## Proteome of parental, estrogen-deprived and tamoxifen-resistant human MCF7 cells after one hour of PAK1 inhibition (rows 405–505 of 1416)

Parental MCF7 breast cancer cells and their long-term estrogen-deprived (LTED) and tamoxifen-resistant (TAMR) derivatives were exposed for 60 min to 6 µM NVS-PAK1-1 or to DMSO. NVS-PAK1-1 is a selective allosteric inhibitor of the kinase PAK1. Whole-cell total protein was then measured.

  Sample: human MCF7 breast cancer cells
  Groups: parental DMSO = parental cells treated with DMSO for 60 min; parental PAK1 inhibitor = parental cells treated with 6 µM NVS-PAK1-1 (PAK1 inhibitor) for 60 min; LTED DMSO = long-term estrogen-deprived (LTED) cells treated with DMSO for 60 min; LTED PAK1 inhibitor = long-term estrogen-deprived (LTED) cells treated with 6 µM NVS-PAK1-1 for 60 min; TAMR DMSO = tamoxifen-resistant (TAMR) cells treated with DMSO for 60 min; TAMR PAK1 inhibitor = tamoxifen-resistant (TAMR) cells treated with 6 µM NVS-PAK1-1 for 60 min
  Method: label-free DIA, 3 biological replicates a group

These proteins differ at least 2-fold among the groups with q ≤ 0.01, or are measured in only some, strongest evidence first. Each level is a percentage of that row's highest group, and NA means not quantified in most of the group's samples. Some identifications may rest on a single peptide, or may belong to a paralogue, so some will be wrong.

  CERS4 – Ceramide synthase 4 [parental DMSO = 50, parental PAK1 inhibitor = 51, LTED DMSO = 94, LTED PAK1 inhibitor = 100, TAMR DMSO = 28, TAMR PAK1 inhibitor = 24]
  MON1B – Vacuolar fusion protein MON1 homolog B [parental DMSO = 46, parental PAK1 inhibitor = 50, LTED DMSO = 100, LTED PAK1 inhibitor = 92, TAMR DMSO = 33, TAMR PAK1 inhibitor = 33]
  KLRG2 – Killer cell lectin-like receptor subfamily G member 2 [parental DMSO = 100, parental PAK1 inhibitor = 100, LTED DMSO = 18, LTED PAK1 inhibitor = 17, TAMR DMSO = 29, TAMR PAK1 inhibitor = 20]
  ARHGEF1 – Rho guanine nucleotide exchange factor 1 [parental DMSO = 66, parental PAK1 inhibitor = 66, LTED DMSO = 100, LTED PAK1 inhibitor = 98, TAMR DMSO = 39, TAMR PAK1 inhibitor = 42]
  DHRS1 – Dehydrogenase/reductase SDR family member 1 [parental DMSO = 38, parental PAK1 inhibitor = 32, LTED DMSO = 100, LTED PAK1 inhibitor = 92, TAMR DMSO = 42, TAMR PAK1 inhibitor = 39]
  ANKRD34A – Ankyrin repeat domain-containing protein 34A [parental DMSO = 23, parental PAK1 inhibitor = 28, LTED DMSO = 22, LTED PAK1 inhibitor = 33, TAMR DMSO = 95, TAMR PAK1 inhibitor = 100]
  RBPMS – RNA-binding protein with multiple splicing [parental DMSO = 97, parental PAK1 inhibitor = 100, LTED DMSO = 96, LTED PAK1 inhibitor = 89, TAMR DMSO = 42, TAMR PAK1 inhibitor = 32]
  PYCARD – Apoptosis-associated speck-like protein containing a CARD [parental DMSO = 100, parental PAK1 inhibitor = 99, LTED DMSO = 52, LTED PAK1 inhibitor = 49, TAMR DMSO = 26, TAMR PAK1 inhibitor = 25]
  GCHFR – GTP cyclohydrolase 1 feedback regulatory protein [parental DMSO = 100, parental PAK1 inhibitor = 99, LTED DMSO = 85, LTED PAK1 inhibitor = 89, TAMR DMSO = 28, TAMR PAK1 inhibitor = 31]
  MTSS2 – Protein MTSS 2 [parental DMSO = 69, parental PAK1 inhibitor = 77, LTED DMSO = 36, LTED PAK1 inhibitor = 36, TAMR DMSO = 100, TAMR PAK1 inhibitor = 97]
  PLEKHF2 – Pleckstrin homology domain-containing family F member 2 [parental DMSO = 44, parental PAK1 inhibitor = 40, LTED DMSO = 100, LTED PAK1 inhibitor = 97, TAMR DMSO = 68, TAMR PAK1 inhibitor = 64]
  TMEM181 – Transmembrane protein 181 [parental DMSO = 22, parental PAK1 inhibitor = 29, LTED DMSO = 100, LTED PAK1 inhibitor = 82, TAMR DMSO = 31, TAMR PAK1 inhibitor = 25]
  MOV10 – Helicase MOV-10 [parental DMSO = 93, parental PAK1 inhibitor = 98, LTED DMSO = 93, LTED PAK1 inhibitor = 100, TAMR DMSO = 45, TAMR PAK1 inhibitor = 45]
  TFAP2C – Transcription factor AP-2 gamma [parental DMSO = 100, parental PAK1 inhibitor = 94, LTED DMSO = 50, LTED PAK1 inhibitor = 47, TAMR DMSO = 34, TAMR PAK1 inhibitor = 34]
  ARHGDIB – Rho GDP-dissociation inhibitor 2 [parental DMSO = 21, parental PAK1 inhibitor = 19, LTED DMSO = 100, LTED PAK1 inhibitor = NA, TAMR DMSO = 70, TAMR PAK1 inhibitor = 59]
  ECT2 – Protein ECT2 [parental DMSO = 60, parental PAK1 inhibitor = 60, LTED DMSO = 37, LTED PAK1 inhibitor = 37, TAMR DMSO = 98, TAMR PAK1 inhibitor = 100]
  ARHGAP35 – Rho GTPase-activating protein 35 [parental DMSO = 45, parental PAK1 inhibitor = 44, LTED DMSO = 100, LTED PAK1 inhibitor = 97, TAMR DMSO = 56, TAMR PAK1 inhibitor = 57]
  MMUT – Methylmalonyl-CoA mutase, mitochondrial [parental DMSO = 50, parental PAK1 inhibitor = 50, LTED DMSO = 43, LTED PAK1 inhibitor = 40, TAMR DMSO = 93, TAMR PAK1 inhibitor = 100]
  GALNT14 – Polypeptide N-acetylgalactosaminyltransferase 14 [parental DMSO = 33, parental PAK1 inhibitor = 31, LTED DMSO = 40, LTED PAK1 inhibitor = 42, TAMR DMSO = 84, TAMR PAK1 inhibitor = 100]
  STOM – Stomatin [parental DMSO = 93, parental PAK1 inhibitor = 100, LTED DMSO = 50, LTED PAK1 inhibitor = 49, TAMR DMSO = 41, TAMR PAK1 inhibitor = 40]
  SVIL – Supervillin [parental DMSO = 39, parental PAK1 inhibitor = 38, LTED DMSO = 78, LTED PAK1 inhibitor = 78, TAMR DMSO = 96, TAMR PAK1 inhibitor = 100]
  FAM83B – Protein FAM83B [parental DMSO = 55, parental PAK1 inhibitor = 52, LTED DMSO = 99, LTED PAK1 inhibitor = 100, TAMR DMSO = 35, TAMR PAK1 inhibitor = 38]
  AP1S2 – AP-1 complex subunit sigma-2 [parental DMSO = 100, parental PAK1 inhibitor = 98, LTED DMSO = 64, LTED PAK1 inhibitor = 63, TAMR DMSO = 22, TAMR PAK1 inhibitor = 21]
  UBE3C – Ubiquitin-protein ligase E3C [parental DMSO = 83, parental PAK1 inhibitor = 82, LTED DMSO = 45, LTED PAK1 inhibitor = 44, TAMR DMSO = 99, TAMR PAK1 inhibitor = 100]
  PADI2 – Protein-arginine deiminase type-2 [parental DMSO = 96, parental PAK1 inhibitor = 100, LTED DMSO = NA, LTED PAK1 inhibitor = NA, TAMR DMSO = 40, TAMR PAK1 inhibitor = 43]
  F10 – Coagulation factor X [parental DMSO = 28, parental PAK1 inhibitor = 40, LTED DMSO = 42, LTED PAK1 inhibitor = 35, TAMR DMSO = 88, TAMR PAK1 inhibitor = 100]
  ESCO2 – N-acetyltransferase ESCO2 [parental DMSO = 83, parental PAK1 inhibitor = 72, LTED DMSO = 23, LTED PAK1 inhibitor = 21, TAMR DMSO = 100, TAMR PAK1 inhibitor = 93]
  TPP1 – Tripeptidyl-peptidase 1 [parental DMSO = 54, parental PAK1 inhibitor = 56, LTED DMSO = 92, LTED PAK1 inhibitor = 100, TAMR DMSO = 34, TAMR PAK1 inhibitor = 37]
  FAM241A – Uncharacterized protein FAM241A [parental DMSO = 26, parental PAK1 inhibitor = 32, LTED DMSO = 100, LTED PAK1 inhibitor = 91, TAMR DMSO = 53, TAMR PAK1 inhibitor = 53]
  WDR1 – WD repeat-containing protein 1 [parental DMSO = 41, parental PAK1 inhibitor = 40, LTED DMSO = 96, LTED PAK1 inhibitor = 100, TAMR DMSO = 49, TAMR PAK1 inhibitor = 49]
  H1-10 – Histone H1.10 [parental DMSO = 63, parental PAK1 inhibitor = 70, LTED DMSO = 100, LTED PAK1 inhibitor = 96, TAMR DMSO = 39, TAMR PAK1 inhibitor = 37]
  PRIM2 – DNA primase large subunit [parental DMSO = 85, parental PAK1 inhibitor = 90, LTED DMSO = 44, LTED PAK1 inhibitor = 45, TAMR DMSO = 99, TAMR PAK1 inhibitor = 100]
  ATP1B3 – Sodium/potassium-transporting ATPase subunit beta-3 [parental DMSO = 41, parental PAK1 inhibitor = 40, LTED DMSO = 85, LTED PAK1 inhibitor = 100, TAMR DMSO = 92, TAMR PAK1 inhibitor = 96]
  RASSF8 – Ras association domain-containing protein 8 [parental DMSO = 53, parental PAK1 inhibitor = 46, LTED DMSO = 86, LTED PAK1 inhibitor = 100, TAMR DMSO = 32, TAMR PAK1 inhibitor = 21]
  ALDH4A1 – Delta-1-pyrroline-5-carboxylate dehydrogenase, mitochondrial [parental DMSO = 41, parental PAK1 inhibitor = 42, LTED DMSO = 100, LTED PAK1 inhibitor = 98, TAMR DMSO = 60, TAMR PAK1 inhibitor = 59]
  PTK2B – Protein-tyrosine kinase 2-beta [parental DMSO = 30, parental PAK1 inhibitor = 33, LTED DMSO = 44, LTED PAK1 inhibitor = 39, TAMR DMSO = 73, TAMR PAK1 inhibitor = 100]
  VPS36 – Vacuolar protein-sorting-associated protein 36 [parental DMSO = 100, parental PAK1 inhibitor = 100, LTED DMSO = 60, LTED PAK1 inhibitor = 59, TAMR DMSO = 42, TAMR PAK1 inhibitor = 41]
  UTP20 – Small subunit processome component 20 homolog [parental DMSO = 96, parental PAK1 inhibitor = 100, LTED DMSO = 40, LTED PAK1 inhibitor = 40, TAMR DMSO = 62, TAMR PAK1 inhibitor = 62]
  ISYNA1 – Inositol-3-phosphate synthase 1 [parental DMSO = 97, parental PAK1 inhibitor = 100, LTED DMSO = 56, LTED PAK1 inhibitor = 57, TAMR DMSO = 37, TAMR PAK1 inhibitor = 36]
  KCTD12 – BTB/POZ domain-containing protein KCTD12 [parental DMSO = 100, parental PAK1 inhibitor = 95, LTED DMSO = 51, LTED PAK1 inhibitor = 55, TAMR DMSO = 35, TAMR PAK1 inhibitor = 36]
  HEATR3 – HEAT repeat-containing protein 3 [parental DMSO = 60, parental PAK1 inhibitor = 67, LTED DMSO = 33, LTED PAK1 inhibitor = 38, TAMR DMSO = 98, TAMR PAK1 inhibitor = 100]
  LMNA – Prelamin-A/C [parental DMSO = 100, parental PAK1 inhibitor = 96, LTED DMSO = 92, LTED PAK1 inhibitor = 94, TAMR DMSO = 38, TAMR PAK1 inhibitor = 40]
  CDCA3 – Cell division cycle-associated protein 3 [parental DMSO = 29, parental PAK1 inhibitor = 34, LTED DMSO = 25, LTED PAK1 inhibitor = 30, TAMR DMSO = 86, TAMR PAK1 inhibitor = 100]
  CES2 – Cocaine esterase [parental DMSO = 23, parental PAK1 inhibitor = 36, LTED DMSO = 92, LTED PAK1 inhibitor = 100, TAMR DMSO = 92, TAMR PAK1 inhibitor = 91]
  CDK18 – Cyclin-dependent kinase 18 [parental DMSO = 99, parental PAK1 inhibitor = 100, LTED DMSO = 32, LTED PAK1 inhibitor = 32, TAMR DMSO = 78, TAMR PAK1 inhibitor = 72]
  PXMP4 – Peroxisomal membrane protein 4 [parental DMSO = 35, parental PAK1 inhibitor = 35, LTED DMSO = 44, LTED PAK1 inhibitor = 42, TAMR DMSO = 100, TAMR PAK1 inhibitor = 99]
  HERC6 – Probable E3 ubiquitin-protein ligase HERC6 [parental DMSO = 68, parental PAK1 inhibitor = 78, LTED DMSO = NA, LTED PAK1 inhibitor = 17, TAMR DMSO = 100, TAMR PAK1 inhibitor = NA]
  DGKQ – Diacylglycerol kinase theta [parental DMSO = 93, parental PAK1 inhibitor = 100, LTED DMSO = 72, LTED PAK1 inhibitor = 74, TAMR DMSO = 33, TAMR PAK1 inhibitor = 28]
  COX7A2L – Cytochrome c oxidase subunit 7A2-like, mitochondrial [parental DMSO = 100, parental PAK1 inhibitor = 94, LTED DMSO = 41, LTED PAK1 inhibitor = 45, TAMR DMSO = 94, TAMR PAK1 inhibitor = 92]
  MREG – Melanoregulin [parental DMSO = 64, parental PAK1 inhibitor = 66, LTED DMSO = 75, LTED PAK1 inhibitor = 100, TAMR DMSO = 31, TAMR PAK1 inhibitor = 32]
  TCF25 – Ribosome quality control complex subunit TCF25 [parental DMSO = 100, parental PAK1 inhibitor = 98, LTED DMSO = 43, LTED PAK1 inhibitor = 42, TAMR DMSO = 78, TAMR PAK1 inhibitor = 81]
  ME2 – NAD-dependent malic enzyme, mitochondrial [parental DMSO = 100, parental PAK1 inhibitor = 99, LTED DMSO = 46, LTED PAK1 inhibitor = 45, TAMR DMSO = 43, TAMR PAK1 inhibitor = 42]
  POLR1A – DNA-directed RNA polymerase I subunit RPA1 [parental DMSO = 58, parental PAK1 inhibitor = 59, LTED DMSO = 100, LTED PAK1 inhibitor = 97, TAMR DMSO = 45, TAMR PAK1 inhibitor = 45]
  MICALL2 – MICAL-like protein 2 [parental DMSO = 73, parental PAK1 inhibitor = 68, LTED DMSO = 100, LTED PAK1 inhibitor = 96, TAMR DMSO = 35, TAMR PAK1 inhibitor = 31]
  PRPS1 – Ribose-phosphate pyrophosphokinase 1 [parental DMSO = 27, parental PAK1 inhibitor = 24, LTED DMSO = 48, LTED PAK1 inhibitor = 42, TAMR DMSO = 100, TAMR PAK1 inhibitor = 93]
  ICA1 – Islet cell autoantigen 1 [parental DMSO = 34, parental PAK1 inhibitor = 35, LTED DMSO = 100, LTED PAK1 inhibitor = 88, TAMR DMSO = 47, TAMR PAK1 inhibitor = 50]
  KIAA0513 – Uncharacterized protein KIAA0513 [parental DMSO = 39, parental PAK1 inhibitor = 33, LTED DMSO = 100, LTED PAK1 inhibitor = 100, TAMR DMSO = 47, TAMR PAK1 inhibitor = 48]
  ESR1 – Estrogen receptor [parental DMSO = 29, parental PAK1 inhibitor = 30, LTED DMSO = 100, LTED PAK1 inhibitor = 85, TAMR DMSO = 58, TAMR PAK1 inhibitor = 56]
  DIP2B – Disco-interacting protein 2 homolog B [parental DMSO = 46, parental PAK1 inhibitor = 45, LTED DMSO = 100, LTED PAK1 inhibitor = 96, TAMR DMSO = 43, TAMR PAK1 inhibitor = 43]
  RASEF – Ras and EF-hand domain-containing protein [parental DMSO = 32, parental PAK1 inhibitor = 36, LTED DMSO = 98, LTED PAK1 inhibitor = 100, TAMR DMSO = 48, TAMR PAK1 inhibitor = 46]
  ANXA2 – Annexin A2 [parental DMSO = 81, parental PAK1 inhibitor = 73, LTED DMSO = 58, LTED PAK1 inhibitor = 100, TAMR DMSO = 34, TAMR PAK1 inhibitor = 32]
  IFI35 – Interferon-induced 35 kDa protein [parental DMSO = 100, parental PAK1 inhibitor = 100, LTED DMSO = NA, LTED PAK1 inhibitor = NA, TAMR DMSO = 38, TAMR PAK1 inhibitor = 38]
  SDHA – Succinate dehydrogenase [ubiquinone] flavoprotein subunit, mitochondrial [parental DMSO = 52, parental PAK1 inhibitor = 52, LTED DMSO = 45, LTED PAK1 inhibitor = 43, TAMR DMSO = 100, TAMR PAK1 inhibitor = 99]
  SPATS2L – SPATS2-like protein [parental DMSO = 100, parental PAK1 inhibitor = 100, LTED DMSO = 78, LTED PAK1 inhibitor = 76, TAMR DMSO = 41, TAMR PAK1 inhibitor = 38]
  CYP51A1 – Lanosterol 14-alpha demethylase [parental DMSO = 43, parental PAK1 inhibitor = 42, LTED DMSO = 98, LTED PAK1 inhibitor = 100, TAMR DMSO = 40, TAMR PAK1 inhibitor = 41]
  REEP6 – Receptor expression-enhancing protein 6 [parental DMSO = 63, parental PAK1 inhibitor = 67, LTED DMSO = 99, LTED PAK1 inhibitor = 100, TAMR DMSO = 38, TAMR PAK1 inhibitor = 40]
  PSPH – Phosphoserine phosphatase [parental DMSO = 49, parental PAK1 inhibitor = 55, LTED DMSO = 91, LTED PAK1 inhibitor = 100, TAMR DMSO = 34, TAMR PAK1 inhibitor = 43]
  LRATD2 – Protein LRATD2 [parental DMSO = 44, parental PAK1 inhibitor = 43, LTED DMSO = 55, LTED PAK1 inhibitor = 57, TAMR DMSO = 100, TAMR PAK1 inhibitor = 97]
  MBOAT7 – Membrane-bound acylglycerophosphatidylinositol O-acyltransferase MBOAT7 [parental DMSO = 46, parental PAK1 inhibitor = 44, LTED DMSO = 100, LTED PAK1 inhibitor = 98, TAMR DMSO = 41, TAMR PAK1 inhibitor = 42]
  FBXO5 – F-box only protein 5 [parental DMSO = 82, parental PAK1 inhibitor = 100, LTED DMSO = 29, LTED PAK1 inhibitor = 31, TAMR DMSO = 61, TAMR PAK1 inhibitor = 47]
  CYBA – Cytochrome b-245 light chain [parental DMSO = 100, parental PAK1 inhibitor = 92, LTED DMSO = NA, LTED PAK1 inhibitor = NA, TAMR DMSO = 33, TAMR PAK1 inhibitor = 32]
  ISOC1 – Isochorismatase domain-containing protein 1 [parental DMSO = 96, parental PAK1 inhibitor = 100, LTED DMSO = 68, LTED PAK1 inhibitor = 70, TAMR DMSO = 43, TAMR PAK1 inhibitor = 44]
  S100A14 – Protein S100-A14 [parental DMSO = 76, parental PAK1 inhibitor = 100, LTED DMSO = 32, LTED PAK1 inhibitor = 44, TAMR DMSO = NA, TAMR PAK1 inhibitor = NA]
  FAT1 – Protocadherin Fat 1 [parental DMSO = 52, parental PAK1 inhibitor = 54, LTED DMSO = 34, LTED PAK1 inhibitor = 38, TAMR DMSO = 94, TAMR PAK1 inhibitor = 100]
  ATP6AP1 – V-type proton ATPase subunit S1 [parental DMSO = 43, parental PAK1 inhibitor = 42, LTED DMSO = 100, LTED PAK1 inhibitor = 97, TAMR DMSO = 71, TAMR PAK1 inhibitor = 72]
  ATP11B – Phospholipid-transporting ATPase IF [parental DMSO = 38, parental PAK1 inhibitor = 42, LTED DMSO = 100, LTED PAK1 inhibitor = 96, TAMR DMSO = 96, TAMR PAK1 inhibitor = 90]
  ITGB5 – Integrin beta-5 [parental DMSO = 69, parental PAK1 inhibitor = 77, LTED DMSO = 100, LTED PAK1 inhibitor = 96, TAMR DMSO = 39, TAMR PAK1 inhibitor = 35]
  COL3A1 – Collagen alpha-1(III) chain [parental DMSO = 28, parental PAK1 inhibitor = 40, LTED DMSO = 37, LTED PAK1 inhibitor = 38, TAMR DMSO = 79, TAMR PAK1 inhibitor = 100]
  RAB25 – Ras-related protein Rab-25 [parental DMSO = 100, parental PAK1 inhibitor = 99, LTED DMSO = 87, LTED PAK1 inhibitor = 87, TAMR DMSO = 46, TAMR PAK1 inhibitor = 43]
  GPT2 – Alanine aminotransferase 2 [parental DMSO = 41, parental PAK1 inhibitor = 38, LTED DMSO = 88, LTED PAK1 inhibitor = 79, TAMR DMSO = 88, TAMR PAK1 inhibitor = 100]
  CKAP4 – Cytoskeleton-associated protein 4 [parental DMSO = 56, parental PAK1 inhibitor = 53, LTED DMSO = 38, LTED PAK1 inhibitor = 33, TAMR DMSO = 100, TAMR PAK1 inhibitor = 99]
  SEMA3C – Semaphorin-3C [parental DMSO = 49, parental PAK1 inhibitor = 45, LTED DMSO = 100, LTED PAK1 inhibitor = 93, TAMR DMSO = 42, TAMR PAK1 inhibitor = 32]
  NR3C1 – Glucocorticoid receptor [parental DMSO = 52, parental PAK1 inhibitor = 53, LTED DMSO = 100, LTED PAK1 inhibitor = 94, TAMR DMSO = 37, TAMR PAK1 inhibitor = 31]
  STAG2 – Cohesin subunit SA-2 [parental DMSO = 45, parental PAK1 inhibitor = 45, LTED DMSO = 68, LTED PAK1 inhibitor = 63, TAMR DMSO = 96, TAMR PAK1 inhibitor = 100]
  GGCT – Gamma-glutamylcyclotransferase [parental DMSO = 42, parental PAK1 inhibitor = 42, LTED DMSO = 97, LTED PAK1 inhibitor = 100, TAMR DMSO = 45, TAMR PAK1 inhibitor = 44]
  NPC1 – NPC intracellular cholesterol transporter 1 [parental DMSO = 76, parental PAK1 inhibitor = 77, LTED DMSO = 98, LTED PAK1 inhibitor = 100, TAMR DMSO = 44, TAMR PAK1 inhibitor = 46]
  VPS35L – VPS35 endosomal protein-sorting factor-like [parental DMSO = 98, parental PAK1 inhibitor = 100, LTED DMSO = 24, LTED PAK1 inhibitor = 29, TAMR DMSO = 77, TAMR PAK1 inhibitor = 70]
  CPNE7 – Copine-7 [parental DMSO = NA, parental PAK1 inhibitor = 27, LTED DMSO = 54, LTED PAK1 inhibitor = 50, TAMR DMSO = 100, TAMR PAK1 inhibitor = 96]
  NIBAN2 – Protein Niban 2 [parental DMSO = 45, parental PAK1 inhibitor = 47, LTED DMSO = 61, LTED PAK1 inhibitor = 60, TAMR DMSO = 97, TAMR PAK1 inhibitor = 100]
  CYB5R1 – NADH-cytochrome b5 reductase 1 [parental DMSO = 55, parental PAK1 inhibitor = 54, LTED DMSO = 49, LTED PAK1 inhibitor = 50, TAMR DMSO = 100, TAMR PAK1 inhibitor = 100]
  KCTD3 – BTB/POZ domain-containing protein KCTD3 [parental DMSO = 98, parental PAK1 inhibitor = 100, LTED DMSO = 43, LTED PAK1 inhibitor = 42, TAMR DMSO = 70, TAMR PAK1 inhibitor = 64]
  CD82 – CD82 antigen [parental DMSO = 100, parental PAK1 inhibitor = 80, LTED DMSO = NA, LTED PAK1 inhibitor = NA, TAMR DMSO = 26, TAMR PAK1 inhibitor = 25]
  POLR1B – DNA-directed RNA polymerase I subunit RPA2 [parental DMSO = 54, parental PAK1 inhibitor = 52, LTED DMSO = 100, LTED PAK1 inhibitor = 95, TAMR DMSO = 47, TAMR PAK1 inhibitor = 47]
  PNKP – Bifunctional polynucleotide phosphatase/kinase [parental DMSO = 100, parental PAK1 inhibitor = 97, LTED DMSO = 66, LTED PAK1 inhibitor = 64, TAMR DMSO = 44, TAMR PAK1 inhibitor = 45]
  BRAT1 – Integrator complex assembly factor BRAT1 [parental DMSO = 100, parental PAK1 inhibitor = 99, LTED DMSO = 45, LTED PAK1 inhibitor = 43, TAMR DMSO = 57, TAMR PAK1 inhibitor = 57]
  PLCB1 – 1-phosphatidylinositol 4,5-bisphosphate phosphodiesterase beta-1 [parental DMSO = 100, parental PAK1 inhibitor = 98, LTED DMSO = 61, LTED PAK1 inhibitor = 56, TAMR DMSO = 41, TAMR PAK1 inhibitor = 28]
  RAP1GAP – Rap1 GTPase-activating protein 1 [parental DMSO = 49, parental PAK1 inhibitor = 42, LTED DMSO = 92, LTED PAK1 inhibitor = 100, TAMR DMSO = 36, TAMR PAK1 inhibitor = 25]
  P4HA2 – Prolyl 4-hydroxylase subunit alpha-2 [parental DMSO = 100, parental PAK1 inhibitor = 98, LTED DMSO = 38, LTED PAK1 inhibitor = 35, TAMR DMSO = 69, TAMR PAK1 inhibitor = 71]
  RPS27L – Ribosomal protein eS27-like [parental DMSO = 62, parental PAK1 inhibitor = 58, LTED DMSO = 94, LTED PAK1 inhibitor = 100, TAMR DMSO = 47, TAMR PAK1 inhibitor = 45]
  YBEY – Endoribonuclease YbeY [parental DMSO = 59, parental PAK1 inhibitor = 53, LTED DMSO = 90, LTED PAK1 inhibitor = 100, TAMR DMSO = 30, TAMR PAK1 inhibitor = 33]
  LASP1 – LIM and SH3 domain protein 1 [parental DMSO = 39, parental PAK1 inhibitor = 38, LTED DMSO = 85, LTED PAK1 inhibitor = 100, TAMR DMSO = 35, TAMR PAK1 inhibitor = 43]